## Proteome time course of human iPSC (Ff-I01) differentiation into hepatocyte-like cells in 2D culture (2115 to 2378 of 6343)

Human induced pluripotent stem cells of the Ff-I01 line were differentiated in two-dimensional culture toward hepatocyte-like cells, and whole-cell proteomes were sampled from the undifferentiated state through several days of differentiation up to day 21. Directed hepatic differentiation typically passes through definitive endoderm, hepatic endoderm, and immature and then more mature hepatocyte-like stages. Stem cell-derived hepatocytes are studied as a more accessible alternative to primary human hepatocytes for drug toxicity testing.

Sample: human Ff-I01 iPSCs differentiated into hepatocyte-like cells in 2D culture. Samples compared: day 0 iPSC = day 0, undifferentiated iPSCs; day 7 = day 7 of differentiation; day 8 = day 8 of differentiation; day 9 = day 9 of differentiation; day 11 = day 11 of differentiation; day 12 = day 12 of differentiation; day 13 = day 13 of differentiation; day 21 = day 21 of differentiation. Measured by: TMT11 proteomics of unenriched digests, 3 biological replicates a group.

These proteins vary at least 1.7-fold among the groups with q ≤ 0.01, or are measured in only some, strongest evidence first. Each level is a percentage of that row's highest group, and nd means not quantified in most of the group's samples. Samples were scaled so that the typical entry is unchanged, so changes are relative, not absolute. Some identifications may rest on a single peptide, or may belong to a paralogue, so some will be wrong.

Gene	Accession	day 0 iPSC	day 7	day 8	day 9	day 11	day 12	day 13	day 21
ACACA	Q13085	100	27	25	25	34	42	57	46
ATP2B4	P23634	28	38	50	50	55	63	68	100
TBL3	Q12788	100	89	73	64	55	49	44	25
DAAM1	Q9Y4D1	23	100	72	44	32	33	40	47
OSBPL8	Q9BZF1	22	40	41	32	28	34	32	100
POLD4	Q9HCU8	19	100	61	52	65	53	40	21
SS18	J3KRP6	100	94	84	93	91	65	64	30
MTF2	Q9Y483	72	92	100	94	75	62	36	23
PLCH1	Q4KWH8	21	43	44	32	45	53	66	100
UBTF	P17480	72	100	78	77	69	66	57	21
DOHH	Q9BU89	100	40	35	26	21	17	17	48
SLC27A4	Q6P1M0	20	80	91	67	62	77	88	100
TTC4	O95801	100	44	45	40	32	29	26	24
SMPD4	Q9NXE4	21	99	100	95	88	95	60	56
PLEKHG3	A1L390	36	28	28	39	62	62	82	100
DDB2	Q92466	70	82	100	92	51	31	27	59
NT5DC2	Q9H857	30	27	28	32	53	77	100	36
GORASP1	Q9BQQ3	20	47	51	44	47	57	70	100
WDR89	Q96FK6	75	100	88	67	63	52	44	26
THADA	Q6YHU6	100	32	33	31	26	28	24	28
ESF1	Q9H501	78	100	85	65	59	44	41	28
RARS2	Q5T160	22	32	33	29	34	42	58	100
DERPC	P0CG12	62	100	83	47	69	47	62	22
ATP2B3	Q16720	20	48	51	56	62	74	100	52
FASN	P49327	81	21	29	30	40	58	86	100
TRMT1L	Q7Z2T5	100	84	82	71	47	38	33	36
CASK	O14936	31	38	53	66	80	85	100	92
TRIM27	P14373	73	100	78	73	68	48	47	28
PTDSS1	P48651	18	54	66	58	58	71	77	100
GMEB1	Q9Y692	87	100	72	73	61	47	50	24
NEB	H0Y786	9	55	82	97	100	89	72	78
PLXNB1	O43157	38	28	38	42	65	76	95	100
BRD7	Q9NPI1	100	79	79	90	84	60	54	30
FN3K	Q9H479	25	24	29	30	42	57	61	100
DHFR	P00374	81	6	7	9	8	6	6	100
SLC44A2	Q8IWA5	17	51	49	68	100	85	67	17
USP9X	Q93008	100	27	29	33	31	35	32	39
ACYP1	P07311	100	43	43	57	41	32	26	15
KLF16	Q9BXK1	100	93	83	65	53	29	30	26
MRGBP	Q9NV56	42	100	90	93	68	49	45	24
SMARCD3	Q6STE5	24	66	79	97	100	80	80	76
SLC41A3	Q96GZ6	24	85	79	89	98	100	85	98
PALS1	Q8N3R9	21	41	48	44	47	62	87	100
HSD17B12	Q53GQ0	17	58	73	47	41	51	44	100
POLI	J3KSW2	100	57	68	53	48	41	34	21
VAMP3	Q15836	18	40	42	30	33	42	57	100
NTHL1	P78549	100	58	51	55	48	33	26	25
MAN2B1	O00754	25	27	31	38	49	53	69	100
KPNA3	O00505	46	28	26	32	40	43	49	100
ACADM	Q5T4U5	23	26	26	25	30	44	73	100
GCAT	O75600	21	24	35	34	48	71	100	67
PXMP2	Q9NR77	21	33	35	23	31	46	55	100
WWC3	Q9ULE0	43	25	35	44	64	82	100	66
TNS3	Q68CZ2	43	27	23	30	55	71	68	100
SIN3A	Q96ST3	78	100	89	96	80	66	51	30
PRKACA	P17612	31	32	36	36	46	55	57	100
UBE2G1	P62253	100	18	14	19	19	21	20	13
RDH11	Q8TC12	21	84	100	76	59	62	55	70
SDR39U1	Q9NRG7	25	21	23	30	33	41	60	100
MPHOSPH9	F5GYP5	100	68	75	59	60	37	34	16
DPF2	Q92785	100	96	80	89	88	63	56	27
TAF9B	Q9HBM6	84	100	100	91	77	65	70	24
ELMOD2	D6RBS5	20	66	71	57	62	72	74	100
METTL5	B8ZZE3	100	65	50	45	30	25	20	22
RAD54L2	Q9Y4B4	99	100	92	77	81	71	56	25
PDSS2	Q86YH6	51	26	28	31	31	39	48	100
ARHGAP28	Q9P2N2	38	94	94	100	52	41	35	26
PATJ	Q8NI35	22	46	53	51	41	47	59	100
RABAC1	M0R3D4	22	48	44	32	39	51	58	100
ARL6	Q9H0F7	53	92	100	72	45	38	39	23
CLP1	E9PL17	91	100	83	81	61	51	54	28
ORC1	Q13415	45	100	83	67	59	46	42	26
IMPACT	Q9P2X3	100	23	24	30	32	29	28	21
NSMCE1	Q8WV22	72	100	87	88	62	41	38	20
BET1	H7C1N3	21	48	47	37	44	56	71	100
TMCC3	G3V207	10	100	63	50	27	29	21	28
PSEN1	P49768	26	34	39	48	56	63	65	100
VWA1	Q6PCB0	17	32	30	43	58	68	68	100
CETN2	P41208	68	81	92	100	71	65	52	32
MAPK8IP3	E9PFH7	64	51	68	81	92	100	75	23
DDX49	Q9Y6V7	27	57	61	85	100	85	79	54
ZDHHC14	Q8IZN3	52	22	21	17	28	35	72	100
MTA2	O94776	67	100	89	90	58	44	27	28
AARSD1	Q9BTE6	100	32	30	28	29	25	27	25
XRN2	Q9H0D6	88	100	89	76	64	47	47	33
HMGB1	P09429	100	60	50	53	59	38	31	17
TRIM23	P36406	37	26	29	31	45	66	67	100
WDR35	Q9P2L0	100	31	34	33	30	31	26	18
LIFR	P42702	16	47	71	100	64	38	36	31
CARD19	Q96LW7	24	29	29	24	28	44	51	100
FRMD4A	F8WAN4	72	40	72	100	67	38	25	18
RIOK2	Q9BVS4	100	59	57	56	47	39	28	25
ORC6	Q9Y5N6	100	58	58	59	33	27	26	25
TMEM199	J3KS81	25	77	80	66	74	75	79	100
EDEM2	B4E1F4	21	38	40	42	41	43	53	100
ATL2	Q8NHH9	21	100	71	46	35	40	44	36
EXT1	Q16394	23	46	53	52	78	84	93	100
TMLHE	Q9NVH6	34	28	30	33	50	66	82	100
SPCS2	Q15005	20	72	76	57	53	63	64	100
FURIN	P09958	20	33	41	38	67	85	100	79
ERP29	P30040	21	51	55	44	44	43	50	100
NKRF	O15226	34	100	90	65	49	44	36	27
LRWD1	Q9UFC0	64	100	95	83	58	44	37	20
ZNF496	Q96IT1	88	100	88	62	63	34	35	17
CSNK1G1	Q9HCP0	22	83	77	55	55	70	83	100
UBE3D	Q7Z6J8	100	43	40	37	31	30	27	18
AKR1A1	P14550	78	24	22	23	25	29	32	100
QPRT	Q15274	36	17	25	27	34	36	45	100
AUH	Q13825	44	29	29	30	49	62	81	100
CLCN5	P51795	27	43	55	73	79	85	100	97
TSKU	Q8WUA8	14	79	100	89	78	71	67	70
TSSC1	A8MUM1	45	29	30	37	40	41	50	100
SAR1A	Q9NR31	32	28	28	27	48	67	79	100
H3BN98	H3BN98	21	56	47	47	46	53	50	100
ACO1	P21399	54	20	23	35	33	45	49	100
MBD1	Q9UIS9	24	85	100	89	70	71	48	27
BACC1	Q8IXM2	100	77	81	72	71	55	51	29
ZNF281	Q9Y2X9	62	84	81	90	100	68	64	27
VDAC2	P45880	25	100	95	82	90	81	89	82
HYOU1	Q9Y4L1	25	43	42	37	54	65	88	100
SEPT8	A6NMH6	22	29	28	52	66	59	72	100
FANCA	H3BRT6	100	34	46	53	43	24	15	11
GALNS	P34059	22	38	35	48	64	69	86	100
PLPPR3	Q6T4P5	49	100	97	75	74	50	40	21
LIN28B	Q6ZN17	100	75	67	64	59	49	49	31
ZMYM3	A6NHB5	70	71	68	77	100	94	84	26
PRODH2	K7ENT8	9	24	28	51	88	81	100	56
PTTG1IP	P53801	17	50	52	50	72	75	90	100
NCEH1	J3KN69	23	94	84	83	71	76	74	100
COL2A1	P02458	15	22	35	46	83	82	100	34
CEP170	Q5SW79	100	75	79	73	74	62	58	26
ST8SIA4	Q92187	9	70	100	73	49	37	33	22
OARD1	C9JNE2	100	51	47	44	40	32	26	28
ARPC1B	O15143	40	34	36	32	34	41	45	100
NOL10	Q9BSC4	53	100	86	72	59	54	50	28
TTC13	Q8NBP0	23	41	50	44	47	63	98	100
GSPT2	Q8IYD1	100	43	40	43	31	28	23	28
TMEM109	Q9BVC6	22	94	100	77	70	67	51	62
TMOD1	P28289	16	100	76	76	53	42	41	25
CDYL2	Q8N8U2	21	78	72	77	100	73	88	36
POMK	Q9H5K3	25	100	67	63	51	54	40	22
ERBIN	Q96RT1	25	35	45	41	52	61	77	100
HAUS6	Q5VY60	100	40	40	41	37	32	30	26
MGAT5	Q09328	6	40	36	79	65	80	100	94
ENDOD1	O94919	15	34	37	27	28	30	30	100
RPAIN	Q86UA6	100	39	33	39	32	24	19	19
MTMR14	Q8NCE2	100	59	70	64	44	44	39	24
ZRANB3	F5GYN7	100	47	37	35	75	86	91	14
NUDCD2	Q8WVJ2	100	48	53	48	31	28	23	21
CDK2AP1	O14519	26	100	74	90	50	36	41	21
FBXO21	H0YIE9	100	39	38	49	33	21	16	18
NOL3	H3BM67	21	70	71	71	56	52	46	100
CHAMP1	Q96JM3	86	100	89	78	82	73	70	26
REEP1	F5H7Z9	19	36	24	30	42	57	100	97
SPHK2	E9PCV4	23	43	52	68	77	82	83	100
AAMP	C9JG97	100	24	27	33	26	24	17	21
CDC42EP2	O14613	31	28	27	26	91	93	100	95
DCPS	Q96C86	100	43	41	43	35	26	24	18
BSPRY	Q5W0U4	25	100	90	90	100	100	85	95
ADAM10	O14672	25	52	61	57	68	88	100	42
DBI	P07108	100	14	13	21	23	27	33	100
AES	K7ELE3	46	100	75	85	74	45	39	23
MYEF2	Q9P2K5	59	100	96	96	74	53	50	25
KIAA1217	Q5T5P2	29	31	40	44	62	86	100	65
GTF2E1	P29083	100	66	59	53	47	41	40	26
SETD5	E7EWN3	53	48	69	92	100	80	85	25
RIDA	P52758	100	34	32	30	38	49	61	36
GPD1L	Q8N335	47	21	23	28	31	29	34	100
SGSH	P51688	17	36	41	39	53	41	48	100
SEMA7A	O75326	23	31	35	48	100	84	90	52
LUC7L	Q9NQ29	93	100	75	87	57	50	45	20
ERLIN2	O94905	24	74	71	71	75	93	100	86
PLCB3	Q01970	100	35	32	34	34	35	30	23
PRSS8	Q16651	23	40	42	34	54	80	100	49
GNPAT	O15228	31	47	41	26	32	77	96	100
NDUFAF8	A1L188	17	63	61	83	62	62	93	100
ALG9	Q9H6U8	24	55	60	59	79	87	87	100
RAB3A	P20336	35	36	29	28	34	41	43	100
FAM111B	Q6SJ93	93	100	86	75	43	33	33	24
GRAMD1B	J3KNL5	23	100	93	86	87	93	76	35
PPDPF	Q9H3Y8	20	79	100	77	66	48	42	50
PPP1R1A	Q13522	100	18	15	16	29	40	49	57
KLHDC4	Q8TBB5	100	39	39	35	34	29	26	30
FASTK	Q14296	31	25	32	32	49	83	96	100
RNF17	Q9BXT8	14	60	52	81	91	100	99	40
TELO2	Q9Y4R8	100	41	43	51	42	34	28	27
SUOX	P51687	24	53	43	39	41	44	57	100
RNF114	Q9Y508	100	27	22	19	19	26	26	36
COL1A2	P08123	23	12	16	11	20	46	100	53
MSH3	P20585	100	66	73	79	79	71	52	26
CYP51A1	Q16850	18	41	56	40	31	51	59	100
POC5	Q8NA72	81	100	81	80	62	45	39	26
G6PD	P11413	100	30	36	34	25	27	26	35
NATD1	Q8N6N6	39	100	82	71	38	40	31	28
RCOR3	Q9P2K3	37	98	100	100	87	66	71	36
NUP43	Q8NFH3	100	99	89	87	65	55	54	32
AFTPH	Q6ULP2	50	27	28	33	36	43	48	100
ERBB2	P04626	61	28	41	47	68	93	100	39
VPS13C	Q709C8	55	26	34	46	59	63	55	100
SEC61G	P60059	8	69	100	49	37	47	67	76
ATRN	O75882	22	48	52	60	76	87	100	94
GSTT1	P30711	100	22	26	27	26	28	23	65
RPIA	P49247	100	83	66	69	54	45	42	27
NUBP1	P53384	100	47	43	32	25	26	25	47
TPP2	Q5VZU9	100	48	45	56	44	37	29	23
EPB41L1	Q9H4G0	32	19	28	34	76	82	92	100
BRD1	O95696	55	100	97	89	67	61	47	22
ERLEC1	Q96DZ1	27	80	76	57	68	85	95	100
RIPK4	P57078	26	81	77	89	100	89	59	57
PRAG1	Q86YV5	63	100	88	64	30	27	33	55
PHLDB3	Q6NSJ2	24	34	38	40	48	71	100	67
UBE4B	O95155	100	40	42	47	48	51	46	28
RALY	Q9UKM9	26	100	91	93	66	63	50	26
SMIM12	Q96EX1	26	28	39	37	37	51	62	100
NAGA	P17050	24	33	32	46	57	59	60	100
LRRC40	Q9H9A6	100	33	33	36	30	28	25	23
SCYL3	Q8IZE3	24	33	32	34	29	35	44	100
LTA4H	P09960	100	29	26	33	26	21	18	16
SLC25A10	Q9UBX3	20	26	26	29	36	52	75	100
ZBED5	Q49AG3	100	78	72	71	70	37	27	19
VKORC1	I3L3B4	19	53	56	53	57	68	65	100
NAT14	Q8WUY8	24	85	100	76	64	65	58	47
RAB10	P61026	21	55	55	38	40	49	49	100
KATNIP	O60303	100	90	87	83	82	73	56	26
SUMO1	B8ZZN6	72	100	75	65	47	37	43	29
TUBB	Q5JP53	100	41	47	43	46	42	29	23
CLYBL	Q8N0X4	49	30	31	32	60	83	100	88
RNF168	Q8IYW5	54	67	80	100	54	30	25	9
HMGA1	P17096	66	88	82	100	73	68	42	24
IRF2BPL	Q9H1B7	100	36	31	28	37	32	30	27
PAK1	Q13153	100	19	20	31	42	41	42	41
SLC30A5	Q8TAD4	26	34	40	39	51	71	89	100
BRAT1	Q6PJG6	100	51	48	49	45	33	27	21
MMGT1	Q8N4V1	20	93	100	69	58	67	54	85
NCAPD3	P42695	100	65	76	74	55	37	28	25
USP43	Q70EL4	26	70	80	65	47	40	40	100
ORC4	O43929	100	78	63	62	47	40	36	21
ERBB4	Q15303	19	69	99	100	40	31	28	28
HNRNPD	Q14103	57	100	90	85	74	58	61	29
EXOSC6	Q5RKV6	57	100	81	81	63	49	50	31
SDF2	Q99470	21	73	70	49	46	56	60	100
MON2	Q7Z3U7	51	27	30	29	37	47	53	100
ABLIM1	F8W8M4	44	22	24	24	30	35	41	100
SH3GLB2	B7ZC38	100	47	49	50	39	31	24	32
VEZT	Q9HBM0	26	78	100	93	84	91	77	59
SLC29A1	Q99808	100	47	41	45	21	19	18	27
NEDD1	Q8NHV4	100	52	47	51	52	40	35	26
BYSL	Q13895	98	100	89	74	67	59	49	32
FAM91A1	Q658Y4	34	36	41	47	46	56	59	100
UBL7	Q96S82	100	39	47	43	36	36	36	18
USE1	Q9NZ43	18	35	32	33	39	54	75	100
FAM83B	Q5T0W9	27	67	58	60	75	91	82	100
MMS19	Q96T76	100	46	44	43	40	42	35	29
SSH3	Q8TE77	28	22	24	24	20	22	24	100
ABHD12	Q8N2K0	19	46	50	38	39	51	62	100
CLCN3	P51790	26	45	49	41	47	68	82	100
BCL7C	I3L1Q2	35	100	86	84	74	64	52	24
MAN1B1	Q9UKM7	27	35	41	42	59	77	89	100
C12orf43	E7ENF1	100	64	48	40	40	35	37	26
MED20	Q9H944	83	100	93	82	64	55	50	34
LIMA1	Q9UHB6	28	37	38	33	35	37	40	100
PDCD5	O14737	100	33	31	39	41	34	28	19
MLX	K7EID0	23	24	34	42	68	91	100	27
SNX14	Q9Y5W7	22	52	55	54	73	94	100	87